Proteome of human MDA-MB-231 breast cancer cells after 4 h and 24 h of the MNK/p70S6K inhibitor HSND80

MDA-MB-231 is a triple-negative breast cancer cell line. These cells were given 500 nM HSND80 or DMSO vehicle for 4 or 24 hours, and whole-cell protein levels were measured. HSND80 is a morpholino nicotinamide analog of ponatinib that inhibits both MNK kinases, which phosphorylate the translation factor eIF4E, and p70S6K, the mTORC1-driven kinase that phosphorylates ribosomal protein S6.

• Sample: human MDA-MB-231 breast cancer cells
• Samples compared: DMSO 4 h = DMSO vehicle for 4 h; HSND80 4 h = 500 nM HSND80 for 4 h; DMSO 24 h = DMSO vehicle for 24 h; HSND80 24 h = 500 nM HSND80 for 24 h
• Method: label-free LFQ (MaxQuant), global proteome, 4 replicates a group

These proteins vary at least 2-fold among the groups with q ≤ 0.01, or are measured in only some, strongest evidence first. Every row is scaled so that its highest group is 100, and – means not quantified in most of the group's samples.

• TPX2 (Targeting protein for Xklp2) [DMSO 4 h = 69, HSND80 4 h = 100, DMSO 24 h = 65, HSND80 24 h = 7]
• DNMT1 (DNA (cytosine-5)-methyltransferase 1) [DMSO 4 h = 93, HSND80 4 h = 100, DMSO 24 h = 80, HSND80 24 h = 27]
• ANLN (Anillin) [DMSO 4 h = 100, HSND80 4 h = 89, DMSO 24 h = 86, HSND80 24 h = 18]
• ASNS (Asparagine synthetase [glutamine-hydrolyzing]) [DMSO 4 h = 51, HSND80 4 h = 50, DMSO 24 h = 32, HSND80 24 h = 100]
• CPD (Carboxypeptidase D) [DMSO 4 h = 28, HSND80 4 h = 30, DMSO 24 h = 58, HSND80 24 h = 100]
• PHGDH (D-3-phosphoglycerate dehydrogenase) [DMSO 4 h = 26, HSND80 4 h = 20, DMSO 24 h = 22, HSND80 24 h = 100]
• THBS1 (Thrombospondin-1) [DMSO 4 h = 100, HSND80 4 h = 67, DMSO 24 h = 41, HSND80 24 h = 35]
• AKR1C3 (Aldo-keto reductase family 1 member C3) [DMSO 4 h = 45, HSND80 4 h = 33, DMSO 24 h = 64, HSND80 24 h = 100]
• CCN2 (CCN family member 2) [DMSO 4 h = 100, HSND80 4 h = 31, DMSO 24 h = 39, HSND80 24 h = –]
• EDIL3 (EGF-like repeat and discoidin I-like domain-containing protein 3) [DMSO 4 h = 54, HSND80 4 h = 22, DMSO 24 h = 64, HSND80 24 h = 100]
• CCN1 (CCN family member 1) [DMSO 4 h = 100, HSND80 4 h = 32, DMSO 24 h = 44, HSND80 24 h = 46]
• NDRG1 (Protein NDRG1) [DMSO 4 h = 50, HSND80 4 h = 47, DMSO 24 h = 100, HSND80 24 h = 80]
• UAP1 (UDP-N-acetylhexosamine pyrophosphorylase) [DMSO 4 h = 100, HSND80 4 h = 66, DMSO 24 h = 34, HSND80 24 h = 26]
• KLC2 (Kinesin light chain 2) [DMSO 4 h = 52, HSND80 4 h = 36, DMSO 24 h = 100, HSND80 24 h = 44]
• KPNA2 (Importin subunit alpha-1) [DMSO 4 h = 81, HSND80 4 h = 100, DMSO 24 h = 84, HSND80 24 h = 43]
• ICAM1 (Intercellular adhesion molecule 1) [DMSO 4 h = 38, HSND80 4 h = 44, DMSO 24 h = 88, HSND80 24 h = 100]
• MKI67 (Proliferation marker protein Ki-67) [DMSO 4 h = 96, HSND80 4 h = 98, DMSO 24 h = 100, HSND80 24 h = 38]
• NUFIP2 (FMR1-interacting protein NUFIP2) [DMSO 4 h = 100, HSND80 4 h = 30, DMSO 24 h = 65, HSND80 24 h = 40]
• PSAT1 (Phosphoserine aminotransferase) [DMSO 4 h = 48, HSND80 4 h = 51, DMSO 24 h = 38, HSND80 24 h = 100]
• S100A11 (Protein S100-A11) [DMSO 4 h = 30, HSND80 4 h = 42, DMSO 24 h = 100, HSND80 24 h = 78]
• ALDH2 (Aldehyde dehydrogenase, mitochondrial) [DMSO 4 h = 50, HSND80 4 h = 50, DMSO 24 h = 51, HSND80 24 h = 100]
• ACSS2 (Acetyl-coenzyme A synthetase, cytoplasmic) [DMSO 4 h = 46, HSND80 4 h = 52, DMSO 24 h = 74, HSND80 24 h = 100]
• PSAP (Prosaposin) [DMSO 4 h = 43, HSND80 4 h = 56, DMSO 24 h = 64, HSND80 24 h = 100]
• COA4 (Cytochrome c oxidase assembly factor 4 homolog, mitochondrial) [DMSO 4 h = 100, HSND80 4 h = 88, DMSO 24 h = 68, HSND80 24 h = 49]
• EPHX1 (Epoxide hydrolase 1) [DMSO 4 h = 54, HSND80 4 h = 44, DMSO 24 h = 53, HSND80 24 h = 100]
• DLGAP5 (Disks large-associated protein 5) [DMSO 4 h = 69, HSND80 4 h = 90, DMSO 24 h = 100, HSND80 24 h = 35]
• DNMBP (Dynamin-binding protein) [DMSO 4 h = 100, HSND80 4 h = 85, DMSO 24 h = 87, HSND80 24 h = 47]
• KIF2C (Kinesin-like protein KIF2C) [DMSO 4 h = 99, HSND80 4 h = 77, DMSO 24 h = 100, HSND80 24 h = 47]
• MCM5 (DNA replication licensing factor MCM5) [DMSO 4 h = 91, HSND80 4 h = 100, DMSO 24 h = 51, HSND80 24 h = 38]
• H3-7 (Histone H3-7) [DMSO 4 h = 41, HSND80 4 h = 100, DMSO 24 h = –, HSND80 24 h = –]
• APP (Amyloid-beta precursor protein) [DMSO 4 h = –, HSND80 4 h = –, DMSO 24 h = 36, HSND80 24 h = 100]
• APLP2 (Amyloid beta precursor like protein 2) [DMSO 4 h = 48, HSND80 4 h = 61, DMSO 24 h = 58, HSND80 24 h = 100]
• F3 (Tissue factor) [DMSO 4 h = 96, HSND80 4 h = 100, DMSO 24 h = 49, HSND80 24 h = 45]
• MVP (Major vault protein) [DMSO 4 h = 49, HSND80 4 h = 49, DMSO 24 h = 84, HSND80 24 h = 100]
• CKS1B (Cyclin-dependent kinases regulatory subunit 1) [DMSO 4 h = 94, HSND80 4 h = 100, DMSO 24 h = 74, HSND80 24 h = 48]
• ITM2B (Integral membrane protein 2B) [DMSO 4 h = –, HSND80 4 h = 39, DMSO 24 h = –, HSND80 24 h = 100]
• TMEM59 (Transmembrane protein 59) [DMSO 4 h = 40, HSND80 4 h = 56, DMSO 24 h = 73, HSND80 24 h = 100]
• SH3GL1 (Endophilin-A2) [DMSO 4 h = 63, HSND80 4 h = 47, DMSO 24 h = 100, HSND80 24 h = 72]
• LGALS3BP (Galectin-3-binding protein) [DMSO 4 h = 50, HSND80 4 h = 47, DMSO 24 h = 74, HSND80 24 h = 100]
• NES (Nestin) [DMSO 4 h = 73, HSND80 4 h = 59, DMSO 24 h = 100, HSND80 24 h = 49]
• PSPH (Phosphoserine phosphatase) [DMSO 4 h = 51, HSND80 4 h = 48, DMSO 24 h = 60, HSND80 24 h = 100]
• MT1E (Metallothionein-1E) [DMSO 4 h = 90, HSND80 4 h = 100, DMSO 24 h = 68, HSND80 24 h = 48]
• CD9 (CD9 antigen) [DMSO 4 h = 47, HSND80 4 h = 58, DMSO 24 h = 71, HSND80 24 h = 100]
• ECI1 (Enoyl-CoA delta isomerase 1, mitochondrial) [DMSO 4 h = 55, HSND80 4 h = 54, DMSO 24 h = 50, HSND80 24 h = 100]

Mitotic and proliferation proteins such as TPX2, anillin, Ki-67, KIF2C, DLGAP5 and MCM5 are lowest after 24 h of HSND80. The same samples have the highest levels of serine-synthesis enzymes (PHGDH, PSAT1, PSPH) and asparagine synthetase, a pattern typical of an amino-acid stress response.